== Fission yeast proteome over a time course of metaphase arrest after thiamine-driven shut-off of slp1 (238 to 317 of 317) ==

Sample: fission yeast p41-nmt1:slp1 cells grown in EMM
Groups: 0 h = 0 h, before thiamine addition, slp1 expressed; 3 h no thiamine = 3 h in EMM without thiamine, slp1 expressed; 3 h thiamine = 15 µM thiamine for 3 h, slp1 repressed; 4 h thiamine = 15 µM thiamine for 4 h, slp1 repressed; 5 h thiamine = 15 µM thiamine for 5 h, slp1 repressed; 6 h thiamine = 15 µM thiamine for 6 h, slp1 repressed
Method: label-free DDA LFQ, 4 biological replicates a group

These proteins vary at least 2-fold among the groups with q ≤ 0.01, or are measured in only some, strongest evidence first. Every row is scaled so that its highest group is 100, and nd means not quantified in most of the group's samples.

{"gene": "rpp103", "protein_id": "Q9UU78", "protein_name": "Large ribosomal subunit protein P1C", "0 h": 100, "3 h no thiamine": 86, "3 h thiamine": 61, "4 h thiamine": 51, "5 h thiamine": 57, "6 h thiamine": 38}
{"gene": "SPBC14F5.13c", "protein_id": "O60109", "protein_name": "Alkaline phosphatase", "0 h": 44, "3 h no thiamine": 44, "3 h thiamine": 48, "4 h thiamine": 74, "5 h thiamine": 83, "6 h thiamine": 100}
{"gene": "trx1", "protein_id": "O14463", "protein_name": "Thioredoxin-1", "0 h": 77, "3 h no thiamine": 75, "3 h thiamine": 100, "4 h thiamine": 89, "5 h thiamine": 72, "6 h thiamine": 47}
{"gene": "byr3", "protein_id": "P36627", "protein_name": "Cellular nucleic acid-binding protein homolog", "0 h": 100, "3 h no thiamine": 95, "3 h thiamine": 75, "4 h thiamine": 55, "5 h thiamine": 52, "6 h thiamine": 30}
{"gene": "rpl1603", "protein_id": "O43004", "protein_name": "Large ribosomal subunit protein uL13C", "0 h": 42, "3 h no thiamine": 93, "3 h thiamine": "nd", "4 h thiamine": "nd", "5 h thiamine": 100, "6 h thiamine": "nd"}
{"gene": "sib1", "protein_id": "Q9P7T1", "protein_name": "Hydroxamate-type ferrichrome siderophore peptide synthetase", "0 h": 56, "3 h no thiamine": 22, "3 h thiamine": "nd", "4 h thiamine": 59, "5 h thiamine": 100, "6 h thiamine": "nd"}
{"gene": "gid7", "protein_id": "Q9UT85", "protein_name": "GID complex subunit 7", "0 h": 50, "3 h no thiamine": 52, "3 h thiamine": 59, "4 h thiamine": 96, "5 h thiamine": 73, "6 h thiamine": 100}
{"gene": "rpb11", "protein_id": "P87123", "protein_name": "DNA-directed RNA polymerase II subunit RPB11", "0 h": 100, "3 h no thiamine": 95, "3 h thiamine": 77, "4 h thiamine": 63, "5 h thiamine": 58, "6 h thiamine": 49}
{"gene": "SPCC338.12", "protein_id": "O74989", "protein_name": "Uncharacterized protein C338.12", "0 h": 38, "3 h no thiamine": 39, "3 h thiamine": 100, "4 h thiamine": 91, "5 h thiamine": 93, "6 h thiamine": 54}
{"gene": "bio2", "protein_id": "O59778", "protein_name": "Biotin synthase", "0 h": 100, "3 h no thiamine": 84, "3 h thiamine": 65, "4 h thiamine": 58, "5 h thiamine": 55, "6 h thiamine": 48}
{"gene": "tea3", "protein_id": "O14248", "protein_name": "Tip elongation aberrant protein 3", "0 h": 100, "3 h no thiamine": 42, "3 h thiamine": 66, "4 h thiamine": "nd", "5 h thiamine": "nd", "6 h thiamine": "nd"}
{"gene": "SPCC330.03c", "protein_id": "O74875", "protein_name": "Uncharacterized heme-binding protein C330.03c", "0 h": 42, "3 h no thiamine": 52, "3 h thiamine": 100, "4 h thiamine": 79, "5 h thiamine": 76, "6 h thiamine": 99}
{"gene": "mug147", "protein_id": "O60057", "protein_name": "Meiotically up-regulated gene 147 protein", "0 h": "nd", "3 h no thiamine": "nd", "3 h thiamine": 46, "4 h thiamine": 59, "5 h thiamine": 76, "6 h thiamine": 100}
{"gene": "dcn1", "protein_id": "Q8WZK4", "protein_name": "Defective in cullin neddylation protein 1", "0 h": 93, "3 h no thiamine": 44, "3 h thiamine": 96, "4 h thiamine": 99, "5 h thiamine": 81, "6 h thiamine": 100}
{"gene": "ubc13", "protein_id": "O13685", "protein_name": "Ubiquitin-conjugating enzyme E2 13", "0 h": 100, "3 h no thiamine": 98, "3 h thiamine": 71, "4 h thiamine": 63, "5 h thiamine": 53, "6 h thiamine": 48}
{"gene": "SPAC25B8.12c", "protein_id": "Q9UTA6", "protein_name": "Uncharacterized hydrolase C25B8.12c", "0 h": 100, "3 h no thiamine": 100, "3 h thiamine": 86, "4 h thiamine": 82, "5 h thiamine": 68, "6 h thiamine": 47}
{"gene": "ura4", "protein_id": "P14965", "protein_name": "Orotidine 5'-phosphate decarboxylase", "0 h": 98, "3 h no thiamine": 95, "3 h thiamine": 100, "4 h thiamine": 77, "5 h thiamine": 79, "6 h thiamine": 50}
{"gene": "rad31", "protein_id": "P79064", "protein_name": "DNA damage tolerance protein rad31", "0 h": 42, "3 h no thiamine": 54, "3 h thiamine": 55, "4 h thiamine": 79, "5 h thiamine": 79, "6 h thiamine": 100}
{"gene": "hta1/hta2", "protein_id": "P04909", "protein_name": "Histone H2A-alpha", "0 h": 100, "3 h no thiamine": 91, "3 h thiamine": 85, "4 h thiamine": 70, "5 h thiamine": 62, "6 h thiamine": 48}
{"gene": "gpm1", "protein_id": "P36623", "protein_name": "Phosphoglycerate mutase", "0 h": 97, "3 h no thiamine": 100, "3 h thiamine": 93, "4 h thiamine": 80, "5 h thiamine": 76, "6 h thiamine": 43}
{"gene": "pdp2", "protein_id": "O94312", "protein_name": "PWWP domain-containing protein2", "0 h": 92, "3 h no thiamine": 100, "3 h thiamine": 74, "4 h thiamine": 77, "5 h thiamine": 63, "6 h thiamine": 49}
{"gene": "gst3", "protein_id": "Q9P6M1", "protein_name": "Glutathione S-transferase 3", "0 h": 50, "3 h no thiamine": 47, "3 h thiamine": 65, "4 h thiamine": 81, "5 h thiamine": 86, "6 h thiamine": 100}
{"gene": "ptl1", "protein_id": "Q9Y7P3", "protein_name": "Triacylglycerol lipase ptl1", "0 h": "nd", "3 h no thiamine": "nd", "3 h thiamine": 95, "4 h thiamine": 100, "5 h thiamine": 50, "6 h thiamine": 67}
{"gene": "SPAC23C4.09c", "protein_id": "O13929", "protein_name": "Uncharacterized protein C23C4.09c", "0 h": 100, "3 h no thiamine": 99, "3 h thiamine": 88, "4 h thiamine": 82, "5 h thiamine": 83, "6 h thiamine": 47}
{"gene": "SPBC21C3.19", "protein_id": "Q9P7K6", "protein_name": "SDO1-like protein C21C3.19", "0 h": 56, "3 h no thiamine": 93, "3 h thiamine": 100, "4 h thiamine": 78, "5 h thiamine": 61, "6 h thiamine": 40}
{"gene": "rrt2", "protein_id": "O74865", "protein_name": "Diphthine methyltransferase", "0 h": 100, "3 h no thiamine": 85, "3 h thiamine": 67, "4 h thiamine": 61, "5 h thiamine": 61, "6 h thiamine": 42}
{"gene": "stm1", "protein_id": "Q10482", "protein_name": "Vacuolar arginine/histidine antiporter stm1", "0 h": 50, "3 h no thiamine": 49, "3 h thiamine": 83, "4 h thiamine": 79, "5 h thiamine": 99, "6 h thiamine": 100}
{"gene": "cwf5", "protein_id": "O59800", "protein_name": "Pre-mRNA-splicing factor cwf5", "0 h": 49, "3 h no thiamine": 48, "3 h thiamine": 60, "4 h thiamine": 59, "5 h thiamine": 50, "6 h thiamine": 100}
{"gene": "SPAPB1A10.13", "protein_id": "Q9HDX7", "protein_name": "Uncharacterized protein PB1A10.13", "0 h": 72, "3 h no thiamine": 60, "3 h thiamine": 94, "4 h thiamine": 100, "5 h thiamine": 77, "6 h thiamine": 46}
{"gene": "mug134", "protein_id": "P79058", "protein_name": "mRNA stability protein mug134", "0 h": 97, "3 h no thiamine": 100, "3 h thiamine": 98, "4 h thiamine": 79, "5 h thiamine": 65, "6 h thiamine": 46}
{"gene": "sdc1", "protein_id": "O74861", "protein_name": "Set1 complex component sdc1", "0 h": 92, "3 h no thiamine": 100, "3 h thiamine": 75, "4 h thiamine": 66, "5 h thiamine": 54, "6 h thiamine": 42}
{"gene": "rds1", "protein_id": "P53693", "protein_name": "Protein rds1", "0 h": 81, "3 h no thiamine": 100, "3 h thiamine": 64, "4 h thiamine": 54, "5 h thiamine": 56, "6 h thiamine": 40}
{"gene": "SPAC11D3.14c", "protein_id": "Q10093", "protein_name": "Uncharacterized protein C11D3.14c", "0 h": 88, "3 h no thiamine": 88, "3 h thiamine": 100, "4 h thiamine": 59, "5 h thiamine": 60, "6 h thiamine": 50}
{"gene": "SPAP8A3.03", "protein_id": "Q9UT11", "protein_name": "Uncharacterized zinc transporter P8A3.03", "0 h": "nd", "3 h no thiamine": 50, "3 h thiamine": 60, "4 h thiamine": 71, "5 h thiamine": 77, "6 h thiamine": 100}
{"gene": "exo70", "protein_id": "Q10339", "protein_name": "Exocyst complex component exo70", "0 h": "nd", "3 h no thiamine": 46, "3 h thiamine": "nd", "4 h thiamine": 64, "5 h thiamine": 69, "6 h thiamine": 100}
{"gene": "dap1", "protein_id": "O13995", "protein_name": "Cytochrome P450 regulator dap1", "0 h": 54, "3 h no thiamine": 50, "3 h thiamine": 74, "4 h thiamine": 86, "5 h thiamine": 92, "6 h thiamine": 100}
{"gene": "cwf4", "protein_id": "P87312", "protein_name": "Pre-mRNA-splicing factor cwf4", "0 h": 65, "3 h no thiamine": 49, "3 h thiamine": 71, "4 h thiamine": 82, "5 h thiamine": 71, "6 h thiamine": 100}
{"gene": "mmf1", "protein_id": "O43003", "protein_name": "Protein mmf1, mitochondrial", "0 h": 98, "3 h no thiamine": 100, "3 h thiamine": 97, "4 h thiamine": 78, "5 h thiamine": 71, "6 h thiamine": 42}
{"gene": "SPAC824.09c", "protein_id": "Q9UT34", "protein_name": "Uncharacterized protein C824.09c", "0 h": 96, "3 h no thiamine": 100, "3 h thiamine": 74, "4 h thiamine": 52, "5 h thiamine": 48, "6 h thiamine": "nd"}
{"gene": "SPAC6F12.06", "protein_id": "O14224", "protein_name": "Rho GDP-dissociation inhibitor", "0 h": 53, "3 h no thiamine": 49, "3 h thiamine": 87, "4 h thiamine": 83, "5 h thiamine": 93, "6 h thiamine": 100}
{"gene": "dop1", "protein_id": "Q9C0Z4", "protein_name": "Protein dop1", "0 h": "nd", "3 h no thiamine": "nd", "3 h thiamine": 46, "4 h thiamine": "nd", "5 h thiamine": 100, "6 h thiamine": "nd"}
{"gene": "cdc123", "protein_id": "Q9P7N5", "protein_name": "Translation initiation factor eIF2 assembly protein", "0 h": 46, "3 h no thiamine": "nd", "3 h thiamine": 79, "4 h thiamine": 84, "5 h thiamine": 86, "6 h thiamine": 100}
{"gene": "SPAPB1A10.06c", "protein_id": "Q9HDY4", "protein_name": "Putative ATP-dependent RNA helicase PB1A10.06c", "0 h": 100, "3 h no thiamine": 80, "3 h thiamine": 54, "4 h thiamine": 46, "5 h thiamine": 38, "6 h thiamine": "nd"}
{"gene": "csx1", "protein_id": "O13759", "protein_name": "RNA-binding post-transcriptional regulator csx1", "0 h": 100, "3 h no thiamine": 100, "3 h thiamine": "nd", "4 h thiamine": "nd", "5 h thiamine": 50, "6 h thiamine": "nd"}
{"gene": "rpb8", "protein_id": "Q92399", "protein_name": "DNA-directed RNA polymerases I, II, and III subunit RPABC3", "0 h": 100, "3 h no thiamine": 93, "3 h thiamine": 64, "4 h thiamine": 59, "5 h thiamine": 49, "6 h thiamine": 44}
{"gene": "mak1", "protein_id": "Q9P7Q7", "protein_name": "Peroxide stress-activated histidine kinase mak1", "0 h": 36, "3 h no thiamine": "nd", "3 h thiamine": 50, "4 h thiamine": "nd", "5 h thiamine": 100, "6 h thiamine": "nd"}
{"gene": "mug190", "protein_id": "Q9USG8", "protein_name": "Meiotically up-regulated gene 190 protein", "0 h": 43, "3 h no thiamine": 30, "3 h thiamine": 39, "4 h thiamine": 61, "5 h thiamine": 61, "6 h thiamine": 100}
{"gene": "rpp102", "protein_id": "P17477", "protein_name": "Large ribosomal subunit protein P1B", "0 h": 94, "3 h no thiamine": 100, "3 h thiamine": 66, "4 h thiamine": 62, "5 h thiamine": 57, "6 h thiamine": 41}
{"gene": "cut1", "protein_id": "P18296", "protein_name": "Separin", "0 h": 28, "3 h no thiamine": "nd", "3 h thiamine": 98, "4 h thiamine": 100, "5 h thiamine": "nd", "6 h thiamine": "nd"}
{"gene": "ins1", "protein_id": "Q9Y7R5", "protein_name": "INSIG family protein", "0 h": 44, "3 h no thiamine": 44, "3 h thiamine": "nd", "4 h thiamine": 69, "5 h thiamine": "nd", "6 h thiamine": 100}
{"gene": "sdo1", "protein_id": "O14179", "protein_name": "Ribosome maturation protein sdo1", "0 h": 100, "3 h no thiamine": 92, "3 h thiamine": 78, "4 h thiamine": 53, "5 h thiamine": 51, "6 h thiamine": 44}
{"gene": "SPBC725.10", "protein_id": "O94327", "protein_name": "Translocator protein homolog", "0 h": 49, "3 h no thiamine": 49, "3 h thiamine": 99, "4 h thiamine": 79, "5 h thiamine": 91, "6 h thiamine": 100}
{"gene": "coq8", "protein_id": "Q92338", "protein_name": "Atypical kinase COQ8, mitochondrial", "0 h": 36, "3 h no thiamine": 71, "3 h thiamine": 51, "4 h thiamine": 81, "5 h thiamine": 59, "6 h thiamine": 100}
{"gene": "SPAC1039.02", "protein_id": "Q9US39", "protein_name": "Uncharacterized protein C1039.02", "0 h": 77, "3 h no thiamine": 100, "3 h thiamine": 72, "4 h thiamine": 61, "5 h thiamine": 54, "6 h thiamine": 47}
{"gene": "SPAC3F10.08c", "protein_id": "Q10183", "protein_name": "Uncharacterized protein C3F10.08c", "0 h": 59, "3 h no thiamine": 48, "3 h thiamine": 83, "4 h thiamine": 88, "5 h thiamine": 100, "6 h thiamine": 80}
{"gene": "cnt6", "protein_id": "Q10165", "protein_name": "Probable ribosylation factor GTPase-activating protein cnt6", "0 h": "nd", "3 h no thiamine": 61, "3 h thiamine": "nd", "4 h thiamine": 100, "5 h thiamine": 46, "6 h thiamine": 85}
{"gene": "gcv3", "protein_id": "Q9HDV9", "protein_name": "Putative glycine cleavage system H protein, mitochondrial", "0 h": 100, "3 h no thiamine": 76, "3 h thiamine": 61, "4 h thiamine": 40, "5 h thiamine": 55, "6 h thiamine": 34}
{"gene": "SPAC23H3.15c", "protein_id": "P78890", "protein_name": "Uncharacterized protein C23H3.15c", "0 h": 100, "3 h no thiamine": 69, "3 h thiamine": 62, "4 h thiamine": 57, "5 h thiamine": 59, "6 h thiamine": 43}
{"gene": "isu1", "protein_id": "Q9UTC6", "protein_name": "Iron sulfur cluster assembly protein 1, mitochondrial", "0 h": 54, "3 h no thiamine": 45, "3 h thiamine": 87, "4 h thiamine": 66, "5 h thiamine": 82, "6 h thiamine": 100}
{"gene": "mcl1", "protein_id": "Q9C107", "protein_name": "Minichromosome loss protein 1", "0 h": 39, "3 h no thiamine": 75, "3 h thiamine": 73, "4 h thiamine": 100, "5 h thiamine": 58, "6 h thiamine": 58}
{"gene": "SPCC1672.11c", "protein_id": "O74431", "protein_name": "Probable cation-transporting ATPase C1672.11c", "0 h": 100, "3 h no thiamine": 99, "3 h thiamine": 70, "4 h thiamine": 46, "5 h thiamine": 65, "6 h thiamine": 51}
{"gene": "pkd2", "protein_id": "Q09917", "protein_name": "TRP-like ion channel pkd2", "0 h": "nd", "3 h no thiamine": 47, "3 h thiamine": 84, "4 h thiamine": 100, "5 h thiamine": 92, "6 h thiamine": 90}
{"gene": "rss1", "protein_id": "Q10214", "protein_name": "Heterochromatin silencing protein rss1", "0 h": "nd", "3 h no thiamine": 75, "3 h thiamine": 100, "4 h thiamine": 55, "5 h thiamine": 61, "6 h thiamine": 49}
{"gene": "svp26", "protein_id": "Q1MTR8", "protein_name": "Protein svp26", "0 h": 60, "3 h no thiamine": 49, "3 h thiamine": 79, "4 h thiamine": 81, "5 h thiamine": 93, "6 h thiamine": 100}
{"gene": "gid8", "protein_id": "Q10446", "protein_name": "GID complex subunit 8", "0 h": "nd", "3 h no thiamine": 46, "3 h thiamine": 80, "4 h thiamine": 80, "5 h thiamine": 87, "6 h thiamine": 100}
{"gene": "cwf16", "protein_id": "Q9P7C5", "protein_name": "Splicing factor YJU2", "0 h": "nd", "3 h no thiamine": 47, "3 h thiamine": "nd", "4 h thiamine": "nd", "5 h thiamine": 100, "6 h thiamine": "nd"}
{"gene": "rps1202", "protein_id": "O74322", "protein_name": "Small ribosomal subunit protein eS12B", "0 h": 100, "3 h no thiamine": 87, "3 h thiamine": 77, "4 h thiamine": 54, "5 h thiamine": 50, "6 h thiamine": 49}
{"gene": "rps21", "protein_id": "P05764", "protein_name": "Small ribosomal subunit protein eS21", "0 h": 100, "3 h no thiamine": 84, "3 h thiamine": 76, "4 h thiamine": 70, "5 h thiamine": 66, "6 h thiamine": 49}
{"gene": "mhr1", "protein_id": "O60147", "protein_name": "Large ribosomal subunit protein mL67", "0 h": 84, "3 h no thiamine": 100, "3 h thiamine": "nd", "4 h thiamine": "nd", "5 h thiamine": 48, "6 h thiamine": "nd"}
{"gene": "amt1", "protein_id": "Q9C0V1", "protein_name": "Ammonium transporter 1", "0 h": 81, "3 h no thiamine": 100, "3 h thiamine": 88, "4 h thiamine": 89, "5 h thiamine": "nd", "6 h thiamine": 41}
{"gene": "mgr2", "protein_id": "P79082", "protein_name": "Protein mgr2", "0 h": "nd", "3 h no thiamine": "nd", "3 h thiamine": "nd", "4 h thiamine": 42, "5 h thiamine": 58, "6 h thiamine": 100}
{"gene": "myo51", "protein_id": "O74805", "protein_name": "Myosin-51", "0 h": "nd", "3 h no thiamine": "nd", "3 h thiamine": 100, "4 h thiamine": "nd", "5 h thiamine": "nd", "6 h thiamine": 47}
{"gene": "SPAC6C3.09", "protein_id": "Q10312", "protein_name": "Uncharacterized protein C6C3.09", "0 h": "nd", "3 h no thiamine": "nd", "3 h thiamine": "nd", "4 h thiamine": "nd", "5 h thiamine": 45, "6 h thiamine": 100}
{"gene": "SPCC16C4.02c", "protein_id": "O74447", "protein_name": "Uncharacterized protein C16C4.02c", "0 h": 86, "3 h no thiamine": 100, "3 h thiamine": 63, "4 h thiamine": 62, "5 h thiamine": "nd", "6 h thiamine": 49}
{"gene": "cut3", "protein_id": "P41004", "protein_name": "Structural maintenance of chromosomes protein 4", "0 h": 47, "3 h no thiamine": 77, "3 h thiamine": 71, "4 h thiamine": 78, "5 h thiamine": 100, "6 h thiamine": 94}
{"gene": "spc2", "protein_id": "Q9UTQ9", "protein_name": "Signal peptidase complex subunit 2", "0 h": 48, "3 h no thiamine": "nd", "3 h thiamine": "nd", "4 h thiamine": "nd", "5 h thiamine": 71, "6 h thiamine": 100}
{"gene": "prp17", "protein_id": "O43071", "protein_name": "Pre-mRNA-processing factor 17", "0 h": 47, "3 h no thiamine": 82, "3 h thiamine": 78, "4 h thiamine": 81, "5 h thiamine": 100, "6 h thiamine": 85}
{"gene": "psk1", "protein_id": "Q12706", "protein_name": "Serine/threonine-protein kinase psk1", "0 h": 44, "3 h no thiamine": "nd", "3 h thiamine": 69, "4 h thiamine": 64, "5 h thiamine": 85, "6 h thiamine": 100}
{"gene": "mrpl40", "protein_id": "O14178", "protein_name": "Large ribosomal subunit protein uL24m", "0 h": 98, "3 h no thiamine": 79, "3 h thiamine": 100, "4 h thiamine": 49, "5 h thiamine": "nd", "6 h thiamine": "nd"}
{"gene": "sus1", "protein_id": "Q7LL15", "protein_name": "SAGA complex subunit Sus1", "0 h": 100, "3 h no thiamine": 45, "3 h thiamine": "nd", "4 h thiamine": "nd", "5 h thiamine": 73, "6 h thiamine": "nd"}